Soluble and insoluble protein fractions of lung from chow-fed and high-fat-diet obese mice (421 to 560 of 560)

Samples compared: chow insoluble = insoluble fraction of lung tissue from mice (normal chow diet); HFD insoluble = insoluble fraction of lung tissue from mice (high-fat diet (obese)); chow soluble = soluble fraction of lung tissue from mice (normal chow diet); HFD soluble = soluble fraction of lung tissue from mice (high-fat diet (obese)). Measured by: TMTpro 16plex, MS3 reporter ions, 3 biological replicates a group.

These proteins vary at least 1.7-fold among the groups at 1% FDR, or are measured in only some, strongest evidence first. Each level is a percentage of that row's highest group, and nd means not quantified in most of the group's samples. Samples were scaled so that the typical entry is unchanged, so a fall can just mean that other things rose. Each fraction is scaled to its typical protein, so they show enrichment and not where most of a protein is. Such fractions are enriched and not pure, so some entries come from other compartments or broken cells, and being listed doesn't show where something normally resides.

Integrin alpha-V (Itgav): chow insoluble = 51, HFD insoluble = 51, chow soluble = 91, HFD soluble = 100; UV excision repair protein RAD23 homolog B (Rad23b): chow insoluble = 99, HFD insoluble = 100, chow soluble = 64, HFD soluble = 58; TOM1-like protein 2 (Tom1l2): chow insoluble = 53, HFD insoluble = 57, chow soluble = 81, HFD soluble = 100; 3'(2'),5'-bisphosphate nucleotidase 1 (Bpnt1): chow insoluble = 54, HFD insoluble = 56, chow soluble = 96, HFD soluble = 100; Homer protein homolog 3 (Homer3): chow insoluble = 93, HFD insoluble = 100, chow soluble = 50, HFD soluble = 49; Inter-alpha-trypsin inhibitor heavy chain H2 (Itih2): chow insoluble = 69, HFD insoluble = 100, chow soluble = 38, HFD soluble = 50; Splicing factor 3B subunit 3 (Sf3b3): chow insoluble = 100, HFD insoluble = 98, chow soluble = 53, HFD soluble = 56; Histone H2B type 1-K (H2bc12/H2bc7/Hist1h2bp/…): chow insoluble = 99, HFD insoluble = 100, chow soluble = 53, HFD soluble = 52; Uveal autoantigen with coiled-coil domains and ankyrin repeats (Uaca): chow insoluble = 48, HFD insoluble = 46, chow soluble = 100, HFD soluble = 97; Acyl-coenzyme A synthetase ACSM1, mitochondrial (Acsm1): chow insoluble = 49, HFD insoluble = 50, chow soluble = 85, HFD soluble = 100; Ubiquitin carboxyl-terminal hydrolase 14 (Usp14): chow insoluble = 52, HFD insoluble = 55, chow soluble = 92, HFD soluble = 100; Nuclear factor NF-kappa-B p105 subunit (Nfkb1): chow insoluble = 52, HFD insoluble = 58, chow soluble = 82, HFD soluble = 100; Ubiquitin-like modifier-activating enzyme 6 (Uba6): chow insoluble = 95, HFD insoluble = 100, chow soluble = 61, HFD soluble = 50; U1 small nuclear ribonucleoprotein 70 kDa (Snrnp70): chow insoluble = 100, HFD insoluble = 93, chow soluble = 64, HFD soluble = 52.
Small ribosomal subunit protein uS12 (Rps23): chow insoluble = 56, HFD insoluble = 55, chow soluble = 88, HFD soluble = 100; Histone H1.3 (H1-3): chow insoluble = 100, HFD insoluble = 90, chow soluble = 53, HFD soluble = 53; Ras-related protein Rab-21 (Rab21): chow insoluble = 100, HFD insoluble = 90, chow soluble = 54, HFD soluble = 47; Adapter Sh3bgrl (Sh3bgrl): chow insoluble = 82, HFD insoluble = 100, chow soluble = 47, HFD soluble = 50; Ran-specific GTPase-activating protein (Ranbp1): chow insoluble = 100, HFD insoluble = 82, chow soluble = 72, HFD soluble = 55; Dihydrolipoyllysine-residue acetyltransferase component of pyruvate dehydrogenase complex, mitochondrial (Dlat): chow insoluble = 54, HFD insoluble = 61, chow soluble = 89, HFD soluble = 100; Latexin (Lxn): chow insoluble = 54, HFD insoluble = 54, chow soluble = 90, HFD soluble = 100; Ubiquitin carboxyl-terminal hydrolase 7 (Usp7): chow insoluble = 56, HFD insoluble = 56, chow soluble = 89, HFD soluble = 100; Transmembrane emp24 domain-containing protein 9 (Tmed9): chow insoluble = 100, HFD insoluble = 90, chow soluble = 74, HFD soluble = 56; Ras-related protein Rab-8B (Rab8b): chow insoluble = 55, HFD insoluble = 53, chow soluble = 100, HFD soluble = 91; BOS complex subunit NCLN (Ncln): chow insoluble = 58, HFD insoluble = 51, chow soluble = 72, HFD soluble = 100; Complement component C8 alpha chain (C8a): chow insoluble = 82, HFD insoluble = 47, chow soluble = 100, HFD soluble = 64; Troponin C, slow skeletal and cardiac muscles (Tnnc1): chow insoluble = 66, HFD insoluble = 100, chow soluble = 40, HFD soluble = 75; Alpha-actinin-1 (Actn1): chow insoluble = 100, HFD insoluble = 88, chow soluble = 54, HFD soluble = 63.
Junctional adhesion molecule A (F11r): chow insoluble = 100, HFD insoluble = 94, chow soluble = 61, HFD soluble = 52; Peptidyl-prolyl cis-trans isomerase A (Ppia): chow insoluble = 100, HFD insoluble = 98, chow soluble = 66, HFD soluble = 57; Cathepsin S (Ctss): chow insoluble = 62, HFD insoluble = 48, chow soluble = 100, HFD soluble = 97; Acetyl-CoA acetyltransferase, mitochondrial (Acat1): chow insoluble = 94, HFD insoluble = 100, chow soluble = 55, HFD soluble = 54; AH receptor-interacting protein (Aip): chow insoluble = 58, HFD insoluble = 56, chow soluble = 93, HFD soluble = 100; Serine/arginine-rich splicing factor 3 (Srsf3): chow insoluble = 58, HFD insoluble = 53, chow soluble = 87, HFD soluble = 100; Cytochrome b-c1 complex subunit 8 (Uqcrq): chow insoluble = 49, HFD insoluble = 72, chow soluble = 87, HFD soluble = 100; Serum paraoxonase/arylesterase 2 (Pon2): chow insoluble = 55, HFD insoluble = 53, chow soluble = 94, HFD soluble = 100; Small ribosomal subunit protein eS28 (Rps28): chow insoluble = 53, HFD insoluble = 51, chow soluble = 79, HFD soluble = 100; Cytochrome c oxidase subunit 4 isoform 1, mitochondrial (Cox4i1): chow insoluble = 74, HFD insoluble = 100, chow soluble = 44, HFD soluble = 47; Crk-like protein (Crkl): chow insoluble = 56, HFD insoluble = 58, chow soluble = 92, HFD soluble = 100; Protein transport protein Sec23A (Sec23a): chow insoluble = 57, HFD insoluble = 64, chow soluble = 92, HFD soluble = 100; Glyoxalase domain-containing protein 4 (Glod4): chow insoluble = 57, HFD insoluble = 66, chow soluble = 93, HFD soluble = 100; Coxsackievirus and adenovirus receptor homolog (Cxadr): chow insoluble = 93, HFD insoluble = 100, chow soluble = 62, HFD soluble = 57.
Choline transporter-like protein 2 (Slc44a2): chow insoluble = 99, HFD insoluble = 100, chow soluble = 50, HFD soluble = 46; Unconventional myosin-Ib (Myo1b): chow insoluble = 98, HFD insoluble = 100, chow soluble = 56, HFD soluble = 60; Alpha-1-acid glycoprotein 1 (Orm1/Orm2): chow insoluble = 65, HFD insoluble = 44, chow soluble = 100, HFD soluble = 55; Serine/threonine-protein kinase OSR1 (Oxsr1): chow insoluble = 57, HFD insoluble = 61, chow soluble = 87, HFD soluble = 100; Filamin-A (Flna): chow insoluble = 89, HFD insoluble = 100, chow soluble = 57, HFD soluble = 56; Translocon-associated protein subunit delta (Ssr4): chow insoluble = 57, HFD insoluble = 58, chow soluble = 100, HFD soluble = 91; Aldehyde dehydrogenase family 3 member A2 (Aldh3a2): chow insoluble = 64, HFD insoluble = 57, chow soluble = 96, HFD soluble = 100; Platelet-activating factor acetylhydrolase IB subunit alpha2 (Pafah1b2): chow insoluble = 84, HFD insoluble = 100, chow soluble = 43, HFD soluble = 42; Torsin-1A-interacting protein 1 (Tor1aip1): chow insoluble = 100, HFD insoluble = 95, chow soluble = 73, HFD soluble = 56; Ubiquitin-like-conjugating enzyme ATG3 (Atg3): chow insoluble = 52, HFD insoluble = 53, chow soluble = 87, HFD soluble = 100; Tetratricopeptide repeat protein 38 (Ttc38): chow insoluble = 61, HFD insoluble = 58, chow soluble = 100, HFD soluble = 98; Prothymosin alpha (Ptma): chow insoluble = 100, HFD insoluble = 100, chow soluble = 53, HFD soluble = 55; Heterogeneous nuclear ribonucleoprotein U-like protein 2 (Hnrnpul2): chow insoluble = 100, HFD insoluble = 67, chow soluble = 57, HFD soluble = 51; TBC1 domain family member 10A (Tbc1d10a): chow insoluble = 52, HFD insoluble = 53, chow soluble = 87, HFD soluble = 100.
Nicastrin (Ncstn): chow insoluble = 91, HFD insoluble = 100, chow soluble = 54, HFD soluble = 54; Zinc transporter ZIP4 (Slc39a4): chow insoluble = 87, HFD insoluble = 100, chow soluble = 55, HFD soluble = 58; Caveolae-associated protein 3 (Cavin3): chow insoluble = 60, HFD insoluble = 55, chow soluble = 90, HFD soluble = 100; Thimet oligopeptidase (Thop1): chow insoluble = 85, HFD insoluble = 100, chow soluble = 65, HFD soluble = 57; NADH dehydrogenase [ubiquinone] 1 alpha subcomplex subunit 9, mitochondrial (Ndufa9): chow insoluble = 75, HFD insoluble = 100, chow soluble = 50, HFD soluble = 55; Asporin (Aspn): chow insoluble = 81, HFD insoluble = 100, chow soluble = 40, HFD soluble = 61; Sarcalumenin (Srl): chow insoluble = 46, HFD insoluble = 81, chow soluble = 61, HFD soluble = 100; Beta-enolase (Eno3): chow insoluble = 53, HFD insoluble = 70, chow soluble = 72, HFD soluble = 100; Large ribosomal subunit protein eL22 (Rpl22): chow insoluble = 59, HFD insoluble = 57, chow soluble = 83, HFD soluble = 100; Transcriptional coactivator YAP1 (Yap1): chow insoluble = 98, HFD insoluble = 100, chow soluble = 68, HFD soluble = 56; Nephronectin (Npnt): chow insoluble = 82, HFD insoluble = 100, chow soluble = 45, HFD soluble = 56; Apolipoprotein C-III (Apoc3): chow insoluble = 43, HFD insoluble = 100, chow soluble = 42, HFD soluble = 76; Huntingtin-interacting protein 1-related protein (Hip1r): chow insoluble = 56, HFD insoluble = 58, chow soluble = 91, HFD soluble = 100; Fatty acid-binding protein, heart (Fabp3): chow insoluble = 64, HFD insoluble = 100, chow soluble = 57, HFD soluble = 71.
Adenylate kinase isoenzyme 1 (Ak1): chow insoluble = 50, HFD insoluble = 53, chow soluble = 84, HFD soluble = 100; Reticulocalbin-1 (Rcn1): chow insoluble = 100, HFD insoluble = 100, chow soluble = 60, HFD soluble = 50; Fibrinogen gamma chain (Fgg): chow insoluble = 66, HFD insoluble = 53, chow soluble = 100, HFD soluble = 69; E3 ubiquitin-protein ligase MYCBP2 (Mycbp2): chow insoluble = 91, HFD insoluble = 100, chow soluble = 60, HFD soluble = 47; Guanine nucleotide-binding protein G(s) subunit alpha isoforms XLas (Gnas): chow insoluble = 92, HFD insoluble = 100, chow soluble = 44, HFD soluble = 43; Saccharopine dehydrogenase-like oxidoreductase (Sccpdh): chow insoluble = 54, HFD insoluble = 55, chow soluble = 82, HFD soluble = 100; Eukaryotic translation initiation factor 1 (Eif1/Eif1b): chow insoluble = 56, HFD insoluble = 54, chow soluble = 90, HFD soluble = 100; Retinoic acid receptor responder protein 2 (Rarres2): chow insoluble = 100, HFD insoluble = 98, chow soluble = 57, HFD soluble = 53; 5'-nucleotidase (Nt5e): chow insoluble = 98, HFD insoluble = 100, chow soluble = 57, HFD soluble = 58; Ribosome-binding protein 1 (Rrbp1): chow insoluble = 100, HFD insoluble = 82, chow soluble = 61, HFD soluble = 55; Dipeptidyl peptidase 3 (Dpp3): chow insoluble = 58, HFD insoluble = 59, chow soluble = 87, HFD soluble = 100; Phosphatidylinositol-glycan-specific phospholipase D (Gpld1): chow insoluble = 41, HFD insoluble = 49, chow soluble = 85, HFD soluble = 100; ATP synthase F(1) complex catalytic subunit beta, mitochondrial (Atp5f1b): chow insoluble = 56, HFD insoluble = 75, chow soluble = 82, HFD soluble = 100; Heat shock protein beta-1 (Hspb1): chow insoluble = 100, HFD insoluble = 74, chow soluble = 66, HFD soluble = 50.
Indolethylamine N-methyltransferase (Inmt): chow insoluble = 71, HFD insoluble = 100, chow soluble = 55, HFD soluble = 68; Nuclear factor 1 B-type (Nfib/Nfic/Nfix/…): chow insoluble = 64, HFD insoluble = 55, chow soluble = 90, HFD soluble = 100; Annexin A1 (Anxa1): chow insoluble = 100, HFD insoluble = 71, chow soluble = 54, HFD soluble = 58; Methylcrotonoyl-CoA carboxylase subunit alpha, mitochondrial (Mccc1): chow insoluble = 57, HFD insoluble = 84, chow soluble = 100, HFD soluble = 100; COP9 signalosome complex subunit 3 (Cops3): chow insoluble = 53, HFD insoluble = 56, chow soluble = 95, HFD soluble = 100; Peptidyl-prolyl cis-trans isomerase FKBP2 (Fkbp2): chow insoluble = 45, HFD insoluble = 45, chow soluble = 94, HFD soluble = 100; Serpin H1 (Serpinh1): chow insoluble = 100, HFD insoluble = 76, chow soluble = 66, HFD soluble = 54; Integral membrane protein 2B (Itm2b): chow insoluble = 89, HFD insoluble = 100, chow soluble = 57, HFD soluble = 55; Acidic mammalian chitinase (Chia): chow insoluble = 55, HFD insoluble = 72, chow soluble = 82, HFD soluble = 100; N-acetylneuraminate-9-phosphate synthase (Nans): chow insoluble = 56, HFD insoluble = 71, chow soluble = 94, HFD soluble = 100; Asparagine--tRNA ligase, cytoplasmic (Nars1): chow insoluble = 58, HFD insoluble = 62, chow soluble = 82, HFD soluble = 100; SEC14-like protein 4 (Sec14l4): chow insoluble = 56, HFD insoluble = 61, chow soluble = 81, HFD soluble = 100; 2-hydroxyacyl-CoA lyase 2 (Ilvbl): chow insoluble = 56, HFD insoluble = 60, chow soluble = 84, HFD soluble = 100; Prolyl endopeptidase (Prep): chow insoluble = 55, HFD insoluble = 56, chow soluble = 92, HFD soluble = 100.
Stomatin (Stom): chow insoluble = 85, HFD insoluble = 100, chow soluble = 56, HFD soluble = 59; Ectonucleoside triphosphate diphosphohydrolase 1 (Entpd1): chow insoluble = 100, HFD insoluble = 94, chow soluble = 58, HFD soluble = 57; Monoglyceride lipase (Mgll): chow insoluble = 84, HFD insoluble = 100, chow soluble = 45, HFD soluble = 63; Medium-chain acyl-CoA ligase ACSF2, mitochondrial (Acsf2): chow insoluble = 57, HFD insoluble = 81, chow soluble = 72, HFD soluble = 100; Ras-related protein Rab-2A (Rab2a): chow insoluble = 100, HFD insoluble = 93, chow soluble = 66, HFD soluble = 57; Proteasome subunit beta type-3 (Psmb3): chow insoluble = 51, HFD insoluble = 49, chow soluble = 76, HFD soluble = 100; Transformer-2 protein homolog beta (Tra2b): chow insoluble = 67, HFD insoluble = 100, chow soluble = 47, HFD soluble = 49; Signal peptide peptidase (Hm13): chow insoluble = 100, HFD insoluble = 94, chow soluble = 64, HFD soluble = 58; Collagen alpha-1(XII) chain (Col12a1): chow insoluble = 100, HFD insoluble = 96, chow soluble = 55, HFD soluble = 56; Dysferlin (Dysf): chow insoluble = 94, HFD insoluble = 100, chow soluble = 48, HFD soluble = 72; Large ribosomal subunit protein eL6 (Rpl6): chow insoluble = 78, HFD insoluble = 100, chow soluble = 58, HFD soluble = 56; Alpha-1-antitrypsin 1-4 (Serpina1d): chow insoluble = 87, HFD insoluble = 57, chow soluble = 100, HFD soluble = 55; BAG family molecular chaperone regulator 3 (Bag3): chow insoluble = 91, HFD insoluble = 100, chow soluble = 59, HFD soluble = 57; WASH complex subunit 5 (Washc5): chow insoluble = 51, HFD insoluble = 51, chow soluble = 72, HFD soluble = 100.
Vitronectin (Vtn): chow insoluble = 53, HFD insoluble = 53, chow soluble = 90, HFD soluble = 100; Haptoglobin (Hp): chow insoluble = 52, HFD insoluble = 92, chow soluble = 54, HFD soluble = 100; Small ribosomal subunit protein uS19 (Rps15): chow insoluble = 93, HFD insoluble = 100, chow soluble = 54, HFD soluble = 58; Calsequestrin-2 (Casq2): chow insoluble = 53, HFD insoluble = 75, chow soluble = 71, HFD soluble = 100; Histone H1.1 (H1-1): chow insoluble = 96, HFD insoluble = 100, chow soluble = 56, HFD soluble = 64; Protein S100-A13 (S100a13): chow insoluble = 100, HFD insoluble = 96, chow soluble = 47, HFD soluble = 49; Plasma protease C1 inhibitor (Serping1): chow insoluble = 53, HFD insoluble = 61, chow soluble = 91, HFD soluble = 100; Translationally-controlled tumor protein (Tpt1): chow insoluble = 99, HFD insoluble = 100, chow soluble = 57, HFD soluble = 54; 2-iminobutanoate/2-iminopropanoate deaminase (Rida): chow insoluble = 48, HFD insoluble = 51, chow soluble = 88, HFD soluble = 100; 26S proteasome non-ATPase regulatory subunit 13 (Psmd13): chow insoluble = 100, HFD insoluble = 96, chow soluble = 56, HFD soluble = 59; H-2 class I histocompatibility antigen, Q10 alpha chain (H2-Q10): chow insoluble = 67, HFD insoluble = 100, chow soluble = 57, HFD soluble = 90; NADH dehydrogenase [ubiquinone] 1 alpha subcomplex subunit 10, mitochondrial (Ndufa10): chow insoluble = 76, HFD insoluble = 100, chow soluble = 50, HFD soluble = 53; Actin-histidine N-methyltransferase (Setd3): chow insoluble = 54, HFD insoluble = 54, chow soluble = 79, HFD soluble = 100; Cation-dependent mannose-6-phosphate receptor (M6pr): chow insoluble = 56, HFD insoluble = 55, chow soluble = 75, HFD soluble = 100.
Chloride intracellular channel protein 5 (Clic5): chow insoluble = 100, HFD insoluble = 100, chow soluble = 59, HFD soluble = 54; Galectin-9 (Lgals9): chow insoluble = 79, HFD insoluble = 100, chow soluble = 52, HFD soluble = 60; Adhesion G protein-coupled receptor L2 (Adgrl2): chow insoluble = 61, HFD insoluble = 57, chow soluble = 82, HFD soluble = 100; WASH complex subunit 2 (Washc2): chow insoluble = 95, HFD insoluble = 100, chow soluble = 57, HFD soluble = 52; Pulmonary surfactant-associated protein D (Sftpd): chow insoluble = 100, HFD insoluble = 85, chow soluble = 66, HFD soluble = 52; Ephrin-B2 (Efnb2): chow insoluble = 73, HFD insoluble = 55, chow soluble = 100, HFD soluble = 89; Cytochrome c oxidase subunit 2 (Mtco2): chow insoluble = 75, HFD insoluble = 100, chow soluble = 55, HFD soluble = 57; Collagen alpha-2(VI) chain (Col6a2): chow insoluble = 87, HFD insoluble = 100, chow soluble = 55, HFD soluble = 56; Vitamin D-binding protein (Gc): chow insoluble = 70, HFD insoluble = 100, chow soluble = 54, HFD soluble = 63; Guanylate-binding protein 9 (Gbp9): chow insoluble = 58, HFD insoluble = 61, chow soluble = 98, HFD soluble = 100; Cytochrome b5 type B (Cyb5b): chow insoluble = 95, HFD insoluble = 100, chow soluble = 57, HFD soluble = 75; Adhesion G protein-coupled receptor F5 (Adgrf5): chow insoluble = 100, HFD insoluble = 96, chow soluble = 66, HFD soluble = 58; C-type lectin domain family 10 member A (Clec10a): chow insoluble = 100, HFD insoluble = 98, chow soluble = 57, HFD soluble = 71; ATP-dependent translocase ABCB1 (Abcb1a/Abcb1b): chow insoluble = 92, HFD insoluble = 100, chow soluble = 58, HFD soluble = 64.